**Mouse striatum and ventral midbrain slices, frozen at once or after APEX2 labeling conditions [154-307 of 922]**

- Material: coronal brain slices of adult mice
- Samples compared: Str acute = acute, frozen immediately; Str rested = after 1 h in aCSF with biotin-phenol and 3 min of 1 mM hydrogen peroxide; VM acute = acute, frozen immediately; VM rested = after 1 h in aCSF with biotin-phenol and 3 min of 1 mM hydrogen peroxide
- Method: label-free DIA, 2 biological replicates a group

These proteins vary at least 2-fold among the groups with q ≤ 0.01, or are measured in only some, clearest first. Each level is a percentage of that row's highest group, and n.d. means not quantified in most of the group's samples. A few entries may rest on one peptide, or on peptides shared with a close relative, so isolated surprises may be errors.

- Phyhd1 (Phytanoyl-CoA dioxygenase domain-containing protein 1) [Str acute = 20, Str rested = 24, VM acute = 96, VM rested = 100]
- Kcnj16 (Inward rectifier potassium channel 16) [Str acute = 20, Str rested = 12, VM acute = 100, VM rested = 46]
- Cacna1e (Voltage-dependent R-type calcium channel subunit alpha-1E) [Str acute = 100, Str rested = 65, VM acute = 46, VM rested = 23]
- Mvp (Major vault protein) [Str acute = 100, Str rested = 98, VM acute = 30, VM rested = 33]
- Dock5 (Dedicator of cytokinesis protein 5) [Str acute = 22, Str rested = 30, VM acute = 93, VM rested = 100]
- Lbh (Protein LBH) [Str acute = 34, Str rested = 30, VM acute = 100, VM rested = 74]
- Tmem117 (Transmembrane protein 117) [Str acute = 38, Str rested = 24, VM acute = 100, VM rested = 80]
- Kcnc4 (Voltage-gated potassium channel KCNC4) [Str acute = 25, Str rested = 30, VM acute = 93, VM rested = 100]
- Cox7a1 (Cytochrome c oxidase subunit 7A1, mitochondrial) [Str acute = 28, Str rested = 29, VM acute = 91, VM rested = 100]
- Igfbp4 (Insulin-like growth factor-binding protein 4) [Str acute = 81, Str rested = 100, VM acute = 20, VM rested = 18]
- Tinagl1 (Tubulointerstitial nephritis antigen-like) [Str acute = 24, Str rested = 27, VM acute = 73, VM rested = 100]
- Ccm2 (Cerebral cavernous malformations protein 2 homolog) [Str acute = 100, Str rested = 83, VM acute = 32, VM rested = 26]
- Mtcl1 (Microtubule cross-linking factor 1) [Str acute = 100, Str rested = 68, VM acute = 17, VM rested = 17]
- Insyn2a (Inhibitory synaptic factor 2A) [Str acute = 28, Str rested = 17, VM acute = 100, VM rested = 42]
- C2cd4c (C2 calcium-dependent domain-containing protein 4C) [Str acute = 84, Str rested = 100, VM acute = 28, VM rested = 35]
- Lgi2 (Leucine-rich repeat LGI family member 2) [Str acute = 31, Str rested = 32, VM acute = 98, VM rested = 100]
- Acy3 (N-acyl-aromatic-L-amino acid amidohydrolase (carboxylate-forming)) [Str acute = 27, Str rested = 28, VM acute = 92, VM rested = 100]
- Clec2l (C-type lectin domain family 2 member L) [Str acute = 31, Str rested = 37, VM acute = 82, VM rested = 100]
- Celf1 (CUGBP Elav-like family member 1) [Str acute = 100, Str rested = 78, VM acute = 29, VM rested = 27]
- Grik2 (Glutamate receptor ionotropic, kainate 2) [Str acute = 92, Str rested = 100, VM acute = 30, VM rested = 33]
- Dnajb5 (DnaJ homolog subfamily B member 5) [Str acute = 91, Str rested = 100, VM acute = 21, VM rested = 24]
- Camk2n1 (Calcium/calmodulin-dependent protein kinase II inhibitor 1) [Str acute = 100, Str rested = 62, VM acute = 37, VM rested = 21]
- Kcnj10 (ATP-sensitive inward rectifier potassium channel 10) [Str acute = 24, Str rested = 28, VM acute = 73, VM rested = 100]
- Lingo1 (Leucine-rich repeat and immunoglobulin-like domain-containing nogo receptor-interacting protein 1) [Str acute = 98, Str rested = 100, VM acute = 30, VM rested = 34]
- Trh (Pro-thyrotropin-releasing hormone) [Str acute = 100, Str rested = 97, VM acute = 17, VM rested = 22]
- Mast3 (Microtubule-associated serine/threonine-protein kinase 3) [Str acute = 100, Str rested = 96, VM acute = 26, VM rested = 26]
- Itih3 (Inter-alpha-trypsin inhibitor heavy chain H3) [Str acute = 27, Str rested = 30, VM acute = 100, VM rested = 74]
- Clgn (Calmegin) [Str acute = 26, Str rested = 27, VM acute = 99, VM rested = 100]
- Ache (Acetylcholinesterase) [Str acute = 95, Str rested = 100, VM acute = 31, VM rested = 26]
- Gria2 (Glutamate receptor 2) [Str acute = 100, Str rested = 93, VM acute = 38, VM rested = 29]
- Rbms3 (RNA-binding motif, single-stranded-interacting protein 3) [Str acute = 33, Str rested = 26, VM acute = 100, VM rested = 98]
- Elavl4 (ELAV-like protein 4) [Str acute = 27, Str rested = 26, VM acute = 100, VM rested = 91]
- Atp1b2 (Sodium/potassium-transporting ATPase subunit beta-2) [Str acute = 33, Str rested = 37, VM acute = 91, VM rested = 100]
- Efnb2 (Ephrin-B2) [Str acute = 100, Str rested = 85, VM acute = 29, VM rested = 33]
- Sub1 (Activated RNA polymerase II transcriptional coactivator p15) [Str acute = 100, Str rested = 80, VM acute = 36, VM rested = 27]
- Pcdhga4 (Protocadherin gamma-A4) [Str acute = 100, Str rested = 69, VM acute = 55, VM rested = 26]
- Nrip3 (Nuclear receptor-interacting protein 3) [Str acute = 35, Str rested = 17, VM acute = 100, VM rested = 59]
- Cdc42ep1 (Cdc42 effector protein 1) [Str acute = 36, Str rested = 26, VM acute = 100, VM rested = 74]
- Ctnna3 (Catenin alpha-3) [Str acute = 17, Str rested = 18, VM acute = 92, VM rested = 100]
- Spag1 (Sperm-associated antigen 1) [Str acute = 30, Str rested = 29, VM acute = 100, VM rested = 100]
- Padi2 (Protein-arginine deiminase type-2) [Str acute = 29, Str rested = 34, VM acute = 90, VM rested = 100]
- Rgs7bp (Regulator of G-protein signaling 7-binding protein) [Str acute = 100, Str rested = 99, VM acute = 40, VM rested = 31]
- Map9 (Microtubule-associated protein 9) [Str acute = 100, Str rested = 57, VM acute = 36, VM rested = 21]
- Fbxl16 (F-box/LRR-repeat protein 16) [Str acute = 100, Str rested = 90, VM acute = 32, VM rested = 33]
- Gprc5b (G-protein coupled receptor family C group 5 member B) [Str acute = 39, Str rested = 31, VM acute = 100, VM rested = 61]
- Bag3 (BAG family molecular chaperone regulator 3) [Str acute = 39, Str rested = 29, VM acute = 100, VM rested = 76]
- Fgf1 (Fibroblast growth factor 1) [Str acute = 32, Str rested = 34, VM acute = 100, VM rested = 81]
- Kalrn (Kalirin) [Str acute = 100, Str rested = 100, VM acute = 34, VM rested = 30]
- Ptgds (Prostaglandin-H2 D-isomerase) [Str acute = 38, Str rested = 19, VM acute = 100, VM rested = 92]
- Ppp1r14a (Protein phosphatase 1 regulatory subunit 14A) [Str acute = 28, Str rested = 31, VM acute = 100, VM rested = 97]
- Agap2 (Arf-GAP with GTPase, ANK repeat and PH domain-containing protein 2) [Str acute = 100, Str rested = 87, VM acute = 27, VM rested = 32]
- S100a10 (Protein S100-A10) [Str acute = 11, Str rested = 19, VM acute = 71, VM rested = 100]
- Nde1 (Nuclear distribution protein nudE homolog 1) [Str acute = 33, Str rested = 28, VM acute = 100, VM rested = 96]
- Tle1/Tle4 (Transducin-like enhancer protein 1) [Str acute = 100, Str rested = 92, VM acute = 22, VM rested = 27]
- Chat (Choline O-acetyltransferase) [Str acute = 98, Str rested = 100, VM acute = 27, VM rested = 21]
- Mcu (Calcium uniporter protein, mitochondrial) [Str acute = 100, Str rested = 98, VM acute = 34, VM rested = 37]
- Cdc42ep2 (Cdc42 effector protein 2) [Str acute = 31, Str rested = 13, VM acute = 100, VM rested = 76]
- Efhd1 (EF-hand domain-containing protein D1) [Str acute = 24, Str rested = 21, VM acute = 97, VM rested = 100]
- Serpinb1a (Leukocyte elastase inhibitor A) [Str acute = 30, Str rested = 34, VM acute = 89, VM rested = 100]
- Plxna2 (Plexin-A2) [Str acute = 100, Str rested = 98, VM acute = 25, VM rested = 24]
- Foxo1 (Forkhead box protein O1) [Str acute = 100, Str rested = 66, VM acute = 19, VM rested = 20]
- Camk2a (Calcium/calmodulin-dependent protein kinase type II subunit alpha) [Str acute = 92, Str rested = 100, VM acute = 33, VM rested = 35]
- Tnfaip8l3 (Tumor necrosis factor alpha-induced protein 8-like protein 3) [Str acute = 100, Str rested = 93, VM acute = 23, VM rested = 24]
- Atp2b4 (Plasma membrane calcium-transporting ATPase 4) [Str acute = 91, Str rested = 100, VM acute = 33, VM rested = 37]
- Adcy5 (Adenylate cyclase type 5) [Str acute = 91, Str rested = 100, VM acute = 30, VM rested = 31]
- Mustn1 (Musculoskeletal embryonic nuclear protein 1) [Str acute = 32, Str rested = 17, VM acute = 100, VM rested = 70]
- Pitpnm2 (Membrane-associated phosphatidylinositol transfer protein 2) [Str acute = 97, Str rested = 100, VM acute = 32, VM rested = 38]
- Tph2 (Tryptophan 5-hydroxylase 2) [Str acute = 25, Str rested = 36, VM acute = 100, VM rested = 99]
- Stum (Protein stum homolog) [Str acute = 100, Str rested = 95, VM acute = 39, VM rested = 30]
- Optn (Optineurin) [Str acute = 30, Str rested = 29, VM acute = 100, VM rested = 70]
- Nell2 (Protein kinase C-binding protein NELL2) [Str acute = 100, Str rested = 41, VM acute = 53, VM rested = 23]
- Prkra (Interferon-inducible double-stranded RNA-dependent protein kinase activator A) [Str acute = 34, Str rested = 35, VM acute = 99, VM rested = 100]
- Ugt8 (2-hydroxyacylsphingosine 1-beta-galactosyltransferase) [Str acute = 30, Str rested = 37, VM acute = 96, VM rested = 100]
- Cryab (Alpha-crystallin B chain) [Str acute = 33, Str rested = 39, VM acute = 88, VM rested = 100]
- Grik5 (Glutamate receptor ionotropic, kainate 5) [Str acute = 96, Str rested = 100, VM acute = 19, VM rested = 20]
- Akap1 (A-kinase anchor protein 1, mitochondrial) [Str acute = 100, Str rested = 49, VM acute = 57, VM rested = 24]
- Hsd11b1 (11-beta-hydroxysteroid dehydrogenase 1) [Str acute = 25, Str rested = 29, VM acute = 100, VM rested = 93]
- Pcp4 (Calmodulin regulator protein PCP4) [Str acute = 100, Str rested = 53, VM acute = 71, VM rested = 29]
- Ptk2b (Protein-tyrosine kinase 2-beta) [Str acute = 100, Str rested = 83, VM acute = 29, VM rested = 31]
- Vim (Vimentin) [Str acute = 32, Str rested = 39, VM acute = 95, VM rested = 100]
- Fhl3 (Four and a half LIM domains protein 3) [Str acute = 30, Str rested = 17, VM acute = 100, VM rested = 98]
- Gltp (Glycolipid transfer protein) [Str acute = 30, Str rested = 34, VM acute = 86, VM rested = 100]
- Grin1 (Glutamate receptor ionotropic, NMDA 1) [Str acute = 97, Str rested = 100, VM acute = 34, VM rested = 37]
- Pde7b (3',5'-cyclic-AMP phosphodiesterase 7B) [Str acute = 100, Str rested = 88, VM acute = 21, VM rested = 25]
- Neto2 (Neuropilin and tolloid-like protein 2) [Str acute = 100, Str rested = 96, VM acute = 32, VM rested = 29]
- Psd3 (PH and SEC7 domain-containing protein 3) [Str acute = 100, Str rested = 95, VM acute = 35, VM rested = 33]
- Unc13c (Protein unc-13 homolog C) [Str acute = 28, Str rested = 33, VM acute = 69, VM rested = 100]
- Cryzl2 (Quinone oxidoreductase-like protein 2) [Str acute = 26, Str rested = 36, VM acute = 100, VM rested = 96]
- Akap9 (A-kinase anchor protein 9) [Str acute = 100, Str rested = 75, VM acute = 33, VM rested = 27]
- Impdh1 (Inosine-5'-monophosphate dehydrogenase 1) [Str acute = 100, Str rested = 85, VM acute = 25, VM rested = 30]
- Gstt3 (Glutathione S-transferase theta-3) [Str acute = 29, Str rested = 26, VM acute = 85, VM rested = 100]
- Ank1 (Ankyrin-1) [Str acute = 31, Str rested = 28, VM acute = 100, VM rested = 98]
- Pllp (Plasmolipin) [Str acute = 33, Str rested = 34, VM acute = 100, VM rested = 67]
- Lamp5 (Lysosome-associated membrane glycoprotein 5) [Str acute = 28, Str rested = 37, VM acute = 88, VM rested = 100]
- Adgrb2 (Adhesion G protein-coupled receptor B2) [Str acute = 100, Str rested = 85, VM acute = 34, VM rested = 33]
- Actn2 (Alpha-actinin-2) [Str acute = 81, Str rested = 100, VM acute = 33, VM rested = 21]
- Inf2 (Inverted formin-2) [Str acute = 100, Str rested = 84, VM acute = 28, VM rested = 34]
- Hebp2 (Heme-binding protein 2) [Str acute = 32, Str rested = 26, VM acute = 100, VM rested = 85]
- Emb (Embigin) [Str acute = 31, Str rested = 33, VM acute = 82, VM rested = 100]
- Lpp (Lipoma-preferred partner homolog) [Str acute = 27, Str rested = 26, VM acute = 98, VM rested = 100]
- Necap2 (Adaptin ear-binding coat-associated protein 2) [Str acute = 35, Str rested = 30, VM acute = 100, VM rested = 91]
- Pianp (PILR alpha-associated neural protein) [Str acute = 100, Str rested = 58, VM acute = 28, VM rested = 23]
- Mthfd2l (Bifunctional methylenetetrahydrofolate dehydrogenase/cyclohydrolase 2, mitochondrial) [Str acute = 29, Str rested = 27, VM acute = 98, VM rested = 100]
- Ermn (Ermin) [Str acute = 37, Str rested = 33, VM acute = 100, VM rested = 92]
- Phactr1 (Phosphatase and actin regulator 1) [Str acute = 100, Str rested = 84, VM acute = 41, VM rested = 29]
- Tgm2 (Protein-glutamine gamma-glutamyltransferase 2) [Str acute = 27, Str rested = 29, VM acute = 85, VM rested = 100]
- Ca14 (Carbonic anhydrase 14) [Str acute = 26, Str rested = 31, VM acute = 93, VM rested = 100]
- Map7d2 (MAP7 domain-containing protein 2) [Str acute = 41, Str rested = 35, VM acute = 100, VM rested = 75]
- Htr1b (5-hydroxytryptamine receptor 1B) [Str acute = 32, Str rested = 36, VM acute = 94, VM rested = 100]
- Slc12a2 (Solute carrier family 12 member 2) [Str acute = 31, Str rested = 38, VM acute = 95, VM rested = 100]
- Actn1 (Alpha-actinin-1) [Str acute = 100, Str rested = 99, VM acute = 31, VM rested = 32]
- Slc35d3 (Solute carrier family 35 member D3) [Str acute = 32, Str rested = 36, VM acute = 91, VM rested = 100]
- Phf14 (PHD finger protein 14) [Str acute = 100, Str rested = 90, VM acute = 31, VM rested = 37]
- Cav1 (Caveolin-1) [Str acute = 34, Str rested = 42, VM acute = 72, VM rested = 100]
- Anxa5 (Annexin A5) [Str acute = 37, Str rested = 42, VM acute = 86, VM rested = 100]
- Cnksr2 (Connector enhancer of kinase suppressor of ras 2) [Str acute = 100, Str rested = 94, VM acute = 31, VM rested = 31]
- Ddx5 (Probable ATP-dependent RNA helicase DDX5) [Str acute = 100, Str rested = 79, VM acute = 33, VM rested = 41]
- Hapln4 (Hyaluronan and proteoglycan link protein 4) [Str acute = 34, Str rested = 39, VM acute = 93, VM rested = 100]
- Slc39a12 (Zinc transporter ZIP12) [Str acute = 37, Str rested = 42, VM acute = 93, VM rested = 100]
- Vamp5 (Vesicle-associated membrane protein 5) [Str acute = 30, Str rested = 25, VM acute = 100, VM rested = 64]
- Dkk3 (Dickkopf-related protein 3) [Str acute = 100, Str rested = 49, VM acute = 35, VM rested = 29]
- Mid1ip1 (Mid1-interacting protein 1) [Str acute = 45, Str rested = 25, VM acute = 100, VM rested = 56]
- Slc8a2 (Sodium/calcium exchanger 2) [Str acute = 91, Str rested = 100, VM acute = 34, VM rested = 36]
- Aqp4 (Aquaporin-4) [Str acute = 34, Str rested = 31, VM acute = 100, VM rested = 100]
- Des (Desmin) [Str acute = 27, Str rested = 37, VM acute = 100, VM rested = 97]
- Th (Tyrosine 3-monooxygenase) [Str acute = 98, Str rested = 100, VM acute = 36, VM rested = 32]
- Nefm (Neurofilament medium polypeptide) [Str acute = 24, Str rested = 37, VM acute = 64, VM rested = 100]
- Ptms (Parathymosin) [Str acute = 100, Str rested = 70, VM acute = 26, VM rested = 25]
- Clcn2 (Chloride channel protein 2) [Str acute = 33, Str rested = 31, VM acute = 87, VM rested = 100]
- Shank2 (SH3 and multiple ankyrin repeat domains protein 2) [Str acute = 100, Str rested = 76, VM acute = 35, VM rested = 32]
- Nos1 (Nitric oxide synthase 1) [Str acute = 38, Str rested = 45, VM acute = 95, VM rested = 100]
- Anxa2 (Annexin A2) [Str acute = 29, Str rested = 29, VM acute = 81, VM rested = 100]
- Pde8b (High affinity cAMP-specific and IBMX-insensitive 3',5'-cyclic phosphodiesterase 8B) [Str acute = 100, Str rested = 93, VM acute = 28, VM rested = 29]
- Cntn2 (Contactin-2) [Str acute = 38, Str rested = 42, VM acute = 89, VM rested = 100]
- Akap12 (A-kinase anchor protein 12) [Str acute = 38, Str rested = 39, VM acute = 100, VM rested = 84]
- Chpt1 (Cholinephosphotransferase 1) [Str acute = 34, Str rested = 34, VM acute = 75, VM rested = 100]
- Grin2b (Glutamate receptor ionotropic, NMDA 2B) [Str acute = 88, Str rested = 100, VM acute = 32, VM rested = 40]
- Ajm1 (Apical junction component 1 homolog) [Str acute = 100, Str rested = 73, VM acute = 39, VM rested = 32]
- Crip1 (Cysteine-rich protein 1) [Str acute = 33, Str rested = 35, VM acute = 82, VM rested = 100]
- Slc4a4 (Electrogenic sodium bicarbonate cotransporter 1) [Str acute = 37, Str rested = 42, VM acute = 100, VM rested = 98]
- Smap (Small acidic protein) [Str acute = 100, Str rested = 73, VM acute = 49, VM rested = 29]
- Erlin1 (Erlin-1) [Str acute = 94, Str rested = 100, VM acute = 32, VM rested = 29]
- Coprs (Coordinator of PRMT5 and differentiation stimulator) [Str acute = 44, Str rested = 29, VM acute = 100, VM rested = 52]
- Ttyh2 (Protein tweety homolog 2) [Str acute = 34, Str rested = 38, VM acute = 97, VM rested = 100]
- Tiam1 (Rho guanine nucleotide exchange factor TIAM1) [Str acute = 84, Str rested = 100, VM acute = 25, VM rested = 19]
- Erbin (Erbin) [Str acute = 99, Str rested = 100, VM acute = 35, VM rested = 40]
- Folh1 (Glutamate carboxypeptidase 2) [Str acute = 30, Str rested = 38, VM acute = 93, VM rested = 100]
- Cd82 (CD82 antigen) [Str acute = 37, Str rested = 44, VM acute = 91, VM rested = 100]
- Pcbp4 (Poly(rC)-binding protein 4) [Str acute = 36, Str rested = 19, VM acute = 100, VM rested = 75]
- Slc38a1 (Sodium-coupled neutral amino acid symporter 1) [Str acute = 32, Str rested = 39, VM acute = 100, VM rested = 80]
- Rgs14 (Regulator of G-protein signaling 14) [Str acute = 100, Str rested = 87, VM acute = 35, VM rested = 33]
- Ehd2 (EH domain-containing protein 2) [Str acute = 30, Str rested = 28, VM acute = 100, VM rested = 79]
- Gpr26 (G-protein coupled receptor 26) [Str acute = 100, Str rested = 100, VM acute = 34, VM rested = 20]
- Nyap2 (Neuronal tyrosine-phosphorylated phosphoinositide-3-kinase adapter 2) [Str acute = 100, Str rested = 81, VM acute = 39, VM rested = 34]